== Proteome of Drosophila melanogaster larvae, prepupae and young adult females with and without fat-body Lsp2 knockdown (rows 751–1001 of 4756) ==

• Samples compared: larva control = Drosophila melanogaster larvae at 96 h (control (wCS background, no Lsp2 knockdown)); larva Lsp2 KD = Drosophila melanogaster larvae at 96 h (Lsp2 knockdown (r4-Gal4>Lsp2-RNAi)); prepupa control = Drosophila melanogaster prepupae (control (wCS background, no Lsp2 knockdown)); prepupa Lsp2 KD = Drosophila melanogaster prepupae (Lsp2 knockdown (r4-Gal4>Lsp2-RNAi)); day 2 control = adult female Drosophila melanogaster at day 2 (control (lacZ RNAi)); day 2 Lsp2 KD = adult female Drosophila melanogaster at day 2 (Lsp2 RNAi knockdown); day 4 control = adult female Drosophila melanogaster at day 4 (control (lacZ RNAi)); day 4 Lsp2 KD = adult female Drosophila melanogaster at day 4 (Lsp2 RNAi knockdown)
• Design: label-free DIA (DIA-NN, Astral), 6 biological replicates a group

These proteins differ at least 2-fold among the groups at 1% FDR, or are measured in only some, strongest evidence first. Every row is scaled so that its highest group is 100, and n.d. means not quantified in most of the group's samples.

gene,protein name,larva control,larva Lsp2 KD,prepupa control,prepupa Lsp2 KD,day 2 control,day 2 Lsp2 KD,day 4 control,day 4 Lsp2 KD
CG5033,Ribosome biogenesis protein BOP1 homolog,86,100,44,40,17,18,19,19
Roc1a,RING-box protein 1A,n.d.,n.d.,13,9,93,100,93,96
Cadps,Calcium-dependent secretion activator,33,42,10,11,93,100,94,98
Obp56a,General odorant-binding protein 56a,70,81,70,100,31,26,30,17
Dmel\CG4829,"Uncharacterized protein, isoform E",30,37,17,18,96,100,96,97
Ank2,"Ankyrin 2, isoform U",34,37,20,17,100,96,96,95
Act79B,"Actin, larval muscle",78,100,31,26,17,15,12,12
kcc,"Kazachoc, isoform F",27,31,20,17,98,100,96,98
gammaSnap1,Gamma-soluble NSF attachment protein,24,24,17,17,83,83,93,100
Sod2,"Superoxide dismutase [Mn], mitochondrial",35,46,20,17,97,94,100,99
CG32500,"NFU1 iron-sulfur cluster scaffold homolog, mitochondrial",n.d.,n.d.,12,13,68,66,98,100
rho-4,Rhomboid-4,98,100,33,34,18,17,19,19
Dmel\CG8539,FI17864p1,n.d.,n.d.,n.d.,6,62,3,100,5
Dmel\CG15019,GEO12024p1,87,100,43,41,15,11,17,12
Dp1,"Dodeca-satellite-binding protein 1, isoform A",100,92,55,53,17,19,21,19
Cyp12b2,"Probable cytochrome P450 12b2, mitochondrial",18,20,17,17,53,57,88,100
udt,LD32918p,n.d.,17,26,22,90,91,90,100
meep,Meep,71,53,100,32,10,8,11,10
ZnT35C,"Zinc transporter 35C, isoform B",n.d.,n.d.,96,100,9,10,7,10
RpL8,Large ribosomal subunit protein uL2,82,100,54,39,17,19,18,17
CG18499,"Uncharacterized protein, isoform A",n.d.,n.d.,19,12,97,86,100,97
sdt,MAGUK p55 subfamily member 5,35,40,19,17,100,91,88,90
JhI-21,Amino acid transporter protein JHI-21,n.d.,n.d.,22,11,100,96,65,69
Tti1,TELO2-interacting protein 1 homolog,100,95,67,62,9,9,15,16
RpS6,Small ribosomal subunit protein eS6,79,100,21,22,21,22,18,17
Dmel\CG10550,"Uncharacterized protein, isoform B",69,86,20,17,88,100,72,76
frm,"Farmer, isoform H",58,49,100,75,21,20,17,20
Spn42Dd,Serine protease inhibitor 42Dd,n.d.,n.d.,11,10,64,79,92,100
galla-1,MIP18 family protein galla-1,69,100,34,62,18,18,17,18
CG32194,Uncharacterized protein,n.d.,n.d.,100,84,10,9,7,6
Dmel\CG10132,GH25853p,n.d.,36,16,12,92,99,96,100
uzip,Protein unzipped,23,26,20,18,82,86,94,100
RpS3,Small ribosomal subunit protein uS3,100,90,57,49,18,20,18,18
Drep2,"DNAation factor-related protein 2, isoform D",n.d.,n.d.,n.d.,9,87,100,82,84
148274_at,Importin N-terminal domain-containing protein,38,39,100,83,6,6,8,6
Dmel\CG9521,Glucose-methanol-choline oxidoreductase N-terminal domain-containing protein,59,100,24,17,8,9,10,12
DNaseII,Deoxyribonuclease II,100,60,75,56,19,18,29,24
Dmel\CG18765,IP10846p,54,100,15,15,n.d.,5,n.d.,n.d.
ND-30,"NADH dehydrogenase [ubiquinone] iron-sulfur protein 3, mitochondrial",18,18,34,26,97,94,100,98
Droj2,"DnaJ-like-2, isoform A",100,77,53,47,18,18,19,20
Invadolysin,Leishmanolysin-like peptidase,n.d.,n.d.,15,13,95,100,85,100
Dmel\CG17271,"Uncharacterized protein, isoform A",97,67,86,100,17,19,18,17
Ran,GTP-binding nuclear protein Ran,23,17,62,61,100,97,80,82
Mlc2,Myosin regulatory light chain 2,45,27,100,74,19,18,18,19
Rtc1,Probable RNA 3'-terminal phosphate cyclase-like protein,87,100,47,43,23,21,18,18
Dmel\CG11444,GM14292p,100,89,93,68,12,11,14,9
Cyp6a21,Probable cytochrome P450 6a21,75,100,18,20,18,21,22,26
babos,"Babos, isoform A",n.d.,n.d.,14,16,100,97,78,86
P5cr,Pyrroline-5-carboxylate reductase,81,100,36,44,16,18,19,16
aspr,"Asperous, isoform B",75,61,21,12,100,82,91,95
stck,LIM domain-containing protein,63,67,12,8,92,92,88,100
UQCR-C1,Mitochondrial-processing peptidase subunit beta,21,25,20,18,100,90,100,96
Lectin-galC1,"Galactose-specific C-type lectin, isoform A",n.d.,n.d.,7,8,100,35,48,20
EMC6,ER membrane protein complex subunit 6,n.d.,n.d.,17,9,79,80,100,96
CG1598,ATPase ASNA1 homolog,21,14,80,82,100,99,83,77
mdy,O-acyltransferase,100,66,51,48,14,17,29,23
speck,Arylalkylamine N-acetyltransferase 1,n.d.,n.d.,19,14,99,100,91,95
ps,RNA-binding protein Pasilla,64,78,19,18,99,89,100,100
Jhbp12,Juvenile hormone binding protein 12,n.d.,n.d.,13,11,66,76,81,100
Taldo,Probable transaldolase,18,19,83,100,49,49,77,58
Dmel\CG5886,GH01188p,100,93,43,35,19,18,23,23
Obp83g,GEO07581p1,60,58,100,80,20,20,18,24
cDIP,Common Dpr-interacting protein,100,84,54,31,14,16,23,24
Ufsp1,Probable Ufm1-specific protease 1,99,100,51,58,23,25,15,14
anox,Acyl-CoA-binding domain-containing protein 6,67,100,26,17,14,16,17,17
UK114,RutC family protein UK114,91,58,100,76,17,20,31,26
stnA,Protein stoned-A,n.d.,n.d.,3,6,100,95,86,90
Dmel\CG7582,lysoplasmalogenase,100,34,n.d.,20,9,9,8,9
neat,LD38576p,100,73,36,26,n.d.,8,11,12
BcDNA:LD06317,GEO05053p1,78,100,30,27,13,10,16,18
yellow-d,Bee-milk protein,64,100,36,36,11,23,16,19
Pal2,Peptidyl-alpha-hydroxyglycine alpha-amidating lyase 2,n.d.,n.d.,13,11,100,99,82,92
Nop10,H/ACA ribonucleoprotein complex subunit 3,11,11,99,97,100,80,79,74
CG31915,Glycosyltransferase 25 family member,36,36,46,100,18,22,19,20
l(1)G0004,RNA-binding protein pno1,100,95,39,35,16,15,15,14
Acox1,Acyl-coenzyme A oxidase 1,100,41,45,42,12,16,21,19
gish,non-specific serine/threonine protein kinase,21,18,39,37,94,100,96,99
Stt3B,dolichyl-diphosphooligosaccharide--protein glycotransferase,96,68,89,100,18,21,19,19
wrm1,"Wurmchen 1, isoform B",n.d.,23,17,17,94,88,100,91
mRpL13,Large ribosomal subunit protein uL13m,78,100,31,33,15,15,20,19
GC1,"Glutamate carrier 1, isoform A",28,25,28,18,85,92,87,100
Spn88Eb,CG6687 protein,21,23,100,71,11,12,27,27
CG3950,"Uncharacterized protein, isoform T",91,69,100,99,33,27,20,18
Dmel\CG11123,RH42110p,99,100,49,44,19,20,24,22
Adf1,Transcription factor Adf-1,n.d.,n.d.,11,8,97,100,97,95
Srp14,Signal recognition particle 14 kDa protein,100,88,52,52,19,19,20,18
CG9286,Protein BCCIP homolog,78,100,36,34,18,19,20,20
mdu,Meduse,20,n.d.,100,92,16,13,9,13
eIF2beta,Eukaryotic translation initiation factor 2 subunit 2,76,100,24,28,19,19,20,19
Cth,cystathionine gamma-lyase,54,42,100,58,20,20,21,19
Dmel\CG16753,LD46404p,59,100,51,46,16,16,12,13
Pgant6,N-acetylgalactosaminyltransferase 6,18,19,100,99,19,20,19,19
Alg10,"Dol-P-Glc:Glc(2)Man(9)GlcNAc(2)-PP-Dol alpha-1,2-glucosyltransferase",81,100,21,21,n.d.,5,6,n.d.
ringer,Tubulin polymerization-promoting protein homolog,19,19,22,21,100,92,75,78
TM9SF3,Transmembrane 9 superfamily member,100,99,19,21,27,27,26,26
dgt2,Augmin complex subunit dgt2,n.d.,n.d.,100,75,9,8,9,8
Dmel\CG2076,RH72958p,40,41,62,100,12,14,12,16
PolD2,DNA polymerase delta subunit 2,100,79,51,52,14,17,17,14
RpLP0,Large ribosomal subunit protein uL10,100,100,85,67,19,21,23,20
Dmel\CG5112,LD38433p,100,92,45,50,19,19,20,19
Dmel\CG2187,Uncharacterized protein D3-100EF,28,100,4,4,n.d.,n.d.,n.d.,n.d.
Dmel\CG34215,GEO11311p1,98,45,100,16,4,16,9,23
Wsck,Putative inactive tyrosine-protein kinase Wsck,n.d.,n.d.,19,25,97,86,99,100
HINT1,"Histidine triad nucleotide binding protein 1, isoform B",28,18,53,53,92,95,100,97
Dmel\CG2269,"Uncharacterized protein, isoform B",33,38,15,20,83,100,82,94
EndoA,Endophilin-A,36,39,19,20,97,95,99,100
Dmel\CG5758,FI05614p,18,22,7,15,100,89,80,81
ND-ACP,"Acyl carrier protein, mitochondrial",21,19,22,19,90,89,100,98
Hpd,4-hydroxyphenylpyruvate dioxygenase,85,100,69,70,19,20,70,25
Dmel\CG15456,Migration and invasion enhancer 1,n.d.,n.d.,12,9,75,72,90,100
mmy,UDP-N-acetylglucosamine diphosphorylase,100,63,52,46,22,22,19,19
Atg8a,"Autophagy-related 8a, isoform A",97,100,56,76,14,18,14,15
gprs,Serine-enriched protein,n.d.,n.d.,17,11,93,100,100,94
BcDNA:AT13707,"Uncharacterized protein, isoform E",62,26,100,56,7,7,7,n.d.
EG:34F3.5,EG:34F3.5 protein,100,68,21,34,19,22,17,16
CAH3,"Carbonic anhydrase 3, isoform A",100,82,53,64,27,29,20,18
Dmel\CG6012,MIP25013p,24,24,100,80,18,15,24,23
Dmel\CG7322,RH57257p,19,27,77,100,58,58,43,28
Dmel\CG12766,NADP-dependent oxidoreductase domain-containing protein,34,100,9,31,8,8,10,8
Gpo1,Glycerol-3-phosphate dehydrogenase,22,22,19,23,99,100,95,100
Dmel\CG8545,LD11307p,100,95,40,39,22,22,21,19
tum,Rac GTPase-activating protein 1,95,80,100,75,n.d.,6,n.d.,n.d.
Cs1,"Probable citrate synthase, mitochondrial",19,24,29,29,100,96,84,90
Dmel\CG12159,"Uncharacterized protein, isoform A",17,21,32,100,18,24,14,19
Mp20,Muscle-specific protein 20,100,94,90,58,29,25,19,21
Tsf1,Transferrin,21,19,42,34,42,40,100,85
Dmel\CG10286,GH12023p,100,63,45,48,15,18,22,21
Hk,"Hyperkinetic, isoform F",n.d.,n.d.,6,n.d.,94,100,85,86
Mpcp2,"Phosphate carrier protein, mitochondrial",19,21,34,36,95,100,87,86
Tina-1,Troponin C-akin-1 protein,100,86,33,37,18,21,22,25
Dmel\CG10565,LD23875p,100,90,48,47,19,20,23,24
Flo1,Flotillin-1,26,34,37,19,82,99,87,100
Dmel\CG7420,LD20087p,100,80,36,40,24,23,16,17
Dmel\CG8128,FI03680p,72,100,19,25,28,31,26,25
AlkB,"AlkB, isoform A",85,100,20,25,10,11,11,12
PRL-1,PRL-1 phosphatase,30,30,20,19,82,72,98,100
ldd,"Lipid droplet defective, isoform E",66,53,20,18,65,73,95,100
RpS27,40S ribosomal protein S27,100,78,18,17,17,18,16,15
CrebB,Cyclic AMP response element-binding protein B,n.d.,n.d.,15,15,100,87,61,69
Dmel\CG6567,palmitoyl-protein hydrolase,100,98,51,64,22,24,21,20
CG2159,GH16843p,50,39,20,19,94,100,98,98
CG5171-RC,Trehalose 6-phosphate phosphatase,20,24,100,89,34,32,45,39
Sdhaf3,"Succinate dehydrogenase assembly factor 3, mitochondrial",70,100,14,19,19,20,20,18
Dmel\CG33635,Vesicle transport protein,n.d.,n.d.,95,100,11,16,14,14
veli,Protein lin-7 homolog,37,45,20,20,100,93,90,97
Dmel\CG2681,RING-type E3 ubiquitin transferase,100,73,42,38,17,17,29,33
Cyp28d1,Probable cytochrome P450 28d1,13,15,45,29,58,60,100,82
VhaAC39-1,V-type proton ATPase subunit d 1,22,25,24,20,100,96,88,91
wol,Dolichyl-phosphate beta-glucosyltransferase,67,56,100,94,19,21,22,22
CG11740,RE08932p,100,87,9,2,n.d.,n.d.,n.d.,n.d.
Dmel\CG8586,Phenoloxidase-activating factor 2,21,18,100,50,52,47,77,65
nudC,Nuclear migration protein nudC,87,100,46,45,22,23,20,20
GNBP1,Gram-negative bacteria-binding protein 1,15,18,37,100,21,21,19,18
BEST:GH11240,Bifunctional purine biosynthesis protein ATIC,20,20,100,66,41,47,79,73
NdufV3,NADH:ubiquinone oxidoreductase subunit V3,n.d.,n.d.,6,5,100,88,80,79
Pu,GTP cyclohydrolase 1,n.d.,18,43,27,87,80,100,96
Surf4,Surfeit locus protein 4 homolog,44,100,31,41,8,13,8,10
ND-B16.6,NADH dehydrogenase [ubiquinone] 1 alpha subcomplex subunit 13,22,13,33,24,100,91,85,86
CG17896,"Probable methylmalonate-semialdehyde/malonate-semialdehyde dehydrogenase [acylating], mitochondrial",73,81,88,100,20,21,26,27
Dmel\CG11180,"Uncharacterized protein, isoform A",87,100,39,35,15,14,11,11
Cyt-b5-r,Cytochrome b5-related protein,42,31,20,18,61,70,100,81
Dmel\CG3625,IP17118p,n.d.,n.d.,6,27,99,100,98,90
Dmel\CG4301,Phospholipid-transporting ATPase,99,100,28,30,7,7,n.d.,n.d.
BEST:LD34564,Aminopeptidase,n.d.,n.d.,100,75,9,8,7,7
Sardh,Sarcosine dehydrogenase,71,50,100,70,20,23,36,24
bsk,Stress-activated protein kinase JNK,25,17,49,52,76,78,97,100
Spase22-23,Signal peptidase complex subunit 3,96,100,43,56,20,22,20,20
Dronc,Caspase Dronc,40,36,100,95,17,18,17,15
Spn100A,Serpin 100A,n.d.,n.d.,100,72,8,9,3,10
CG6345,CDK5RAP1-like protein,91,100,17,15,9,9,8,9
CG13284-RB,MIP22165p,20,22,26,21,97,100,93,97
Aps,diphosphoinositol-polyphosphate diphosphatase,100,99,46,40,19,20,20,19
Gale,UDP-glucose 4-epimerase,20,27,27,61,57,59,100,75
Hsp23,Heat shock protein 23,14,17,100,89,71,67,90,91
VGlut2,Sialin,38,39,21,19,100,99,94,98
Eogt,EGF domain-specific O-linked N-acetylglucosamine transferase,75,75,100,93,9,13,30,23
Uro,Uricase,52,100,8,17,n.d.,n.d.,n.d.,n.d.
CT19169,GH09241p,24,20,43,40,85,81,100,99
Ric,RIC (Ras which interacts with Calmodulin),n.d.,n.d.,14,9,79,85,100,100
RpL30,Large ribosomal subunit protein eL30,20,21,30,20,91,86,100,91
cher,"Cheerio, isoform M",64,61,100,88,20,22,21,23
Echs1,"Enoyl-CoA hydratase, mitochondrial",18,17,100,100,60,65,83,78
metro,"Menage a trois, isoform C",26,22,21,20,88,91,88,100
Got2,Aspartate aminotransferase,22,20,57,50,64,64,100,82
Scot,"Succinyl-CoA:3-ketoacid-coenzyme A transferase, mitochondrial",100,94,64,61,20,22,33,29
Hayan,Serine protease Hayan,31,30,60,100,15,17,17,16
CHOp24,"CHOp24, isoform A",85,54,100,87,20,25,24,23
Tim22,Mitochondrial import inner membrane translocase subunit Tim22,n.d.,n.d.,13,13,100,95,93,99
Nap1,LD21576p,100,75,54,57,26,25,23,20
cPges,Cytosolic Prostaglandin E synthase,86,100,21,20,42,47,38,38
CG5065,Putative fatty acyl-CoA reductase CG5065,n.d.,n.d.,13,12,84,100,85,86
CG11945,FI03658p,94,100,61,56,21,18,24,25
Cpr49Ah,Cuticular protein 49Ah,58,10,85,56,91,90,72,100
AAF47782,"Uncharacterized protein, isoform E",95,91,100,98,20,24,22,26
Hsp68,Heat shock protein 68,38,32,100,99,28,29,21,21
Prosbeta6,Proteasome subunit beta type-1,22,22,97,100,9,11,13,12
cue,Protein cueball,n.d.,1,73,100,34,33,25,22
crb,"Crumbs, isoform C",29,30,27,21,100,96,93,97
Dmel\CG17121,RH48101p,23,21,31,28,100,89,72,75
ArfGAP1,"ADP-ribosylation factor GTPase activating protein 1, isoform A",100,75,20,19,22,21,19,18
Pcd,Pterin-4-alpha-carbinolamine dehydratase,n.d.,n.d.,100,75,12,16,14,14
eIF3c,Eukaryotic translation initiation factor 3 subunit C,100,87,54,56,21,22,25,24
ref(2)P,Protein ref(2)P,51,70,51,100,23,24,21,26
Cyp6d2,Probable cytochrome P450 6d2,n.d.,n.d.,100,98,13,19,17,19
l(2)05714,"Lethal (2) 05714, isoform B",n.d.,n.d.,10,8,100,81,62,73
AP-2sigma,AP complex subunit sigma,n.d.,n.d.,20,19,100,97,93,93
Dmel\CG6733,N-acyl-aliphatic-L-amino acid amidohydrolase,n.d.,n.d.,100,86,11,11,17,10
BcDNA.GH02384,BcDNA.GH02384,26,27,72,100,20,26,19,22
Rac1,Ras-related protein Rac1,23,21,21,22,100,95,93,95
eIF4B,Eukaryotic initiation factor 4B,100,96,50,53,21,23,22,22
Prat2,Amidophosphoribosyltransferase,36,20,76,55,77,77,100,96
sowah,"Sosondowah, isoform G",100,85,78,95,19,25,22,27
bic,Transcription factor BTF3,35,16,100,89,38,41,41,39
Dmel\CG17124,GEO07393p1,n.d.,n.d.,12,13,94,86,100,92
mnd,LD25378p,24,18,38,43,100,92,80,80
clone,Titin,81,59,100,87,21,24,21,24
Idgf1,Chitinase-like protein Idgf1,12,17,62,100,17,14,14,14
Lasp,LIM and SH3 domain protein Lasp,19,20,38,40,100,93,87,96
Dip-C,Xaa-Pro dipeptidase,100,65,93,99,22,21,46,47
Flo2,Flotillin-2,24,26,35,21,90,100,76,90
Gycalpha99B,Head-specific guanylate cyclase,n.d.,n.d.,5,3,87,90,95,100
AdamTS-A,"ADAM metallopeptidase with thrombospondin type 1 motif A, isoform B",50,100,39,56,14,14,14,12
ND-20,"Probable NADH dehydrogenase [ubiquinone] iron-sulfur protein 7, mitochondrial",25,26,25,21,99,97,98,100
Fpps,Farnesyl pyrophosphate synthase,100,78,42,56,21,21,26,23
wrapper,GH03113p,n.d.,n.d.,18,14,96,95,99,100
Hr39,Nuclear hormone receptor FTZ-F1 beta,n.d.,n.d.,100,92,2,7,4,2
Dmel\CG9961,Phosphoglycerate kinase,23,12,100,85,8,8,24,14
Cpes,Ceramide phosphoethanolamine synthase,n.d.,n.d.,82,100,10,16,15,17
Gabat,(S)-3-amino-2-methylpropionate transaminase,39,34,21,23,77,84,94,100
Mnn1,Menin,47,n.d.,20,18,96,99,95,100
RpS5b,Small ribosomal subunit protein uS7B,75,100,15,6,26,24,31,34
Manf,Mesencephalic astrocyte-derived neurotrophic factor homolog,100,89,89,72,21,22,24,23
Dmel\CG18178,GH03795p,100,90,55,55,25,23,22,21
Atox1,Copper transport protein ATOX1,16,16,33,37,90,85,100,99
Srlp,LP03547p,86,100,42,40,15,15,19,22
Dmel\CG5921,"Uncharacterized protein, isoform C",91,76,88,100,n.d.,7,7,6
Irc,GH11385p,45,39,76,100,22,28,22,21
Cyp304a1,Probable cytochrome P450 304a1,45,60,38,100,3,3,n.d.,n.d.
anon-WO0118547.268,LD19311p,13,n.d.,100,69,8,9,10,8
Dysb,Dysbindin protein homolog,100,100,73,73,20,23,22,20
beat-IIa,Beaten path IIa,n.d.,n.d.,n.d.,9,99,100,96,97
LBR,Lamin-B receptor,23,21,37,42,100,82,91,90
Ufc1,Ubiquitin-fold modifier-conjugating enzyme 1,21,22,100,90,29,27,24,24
Alp5,Alkaline phosphatase,89,100,13,15,n.d.,n.d.,n.d.,n.d.
Bap111,Brahma associated protein 111kD,17,n.d.,21,22,100,85,89,87
MagR,"Iron-sulfur cluster assembly 1 homolog, mitochondrial",87,100,15,16,54,45,60,57
Dmel\CG7728,LD38375p,100,96,42,44,24,24,19,18
Rexo5,LD29573p,100,91,63,55,31,29,23,21
Pld3,GM01519p,21,22,35,33,82,68,100,88
CG30022;CG30023,"Persulfide dioxygenase ETHE1, mitochondrial",68,100,22,24,28,27,31,31
Tomosyn,"Tomosyn, isoform C",46,47,21,28,100,91,85,88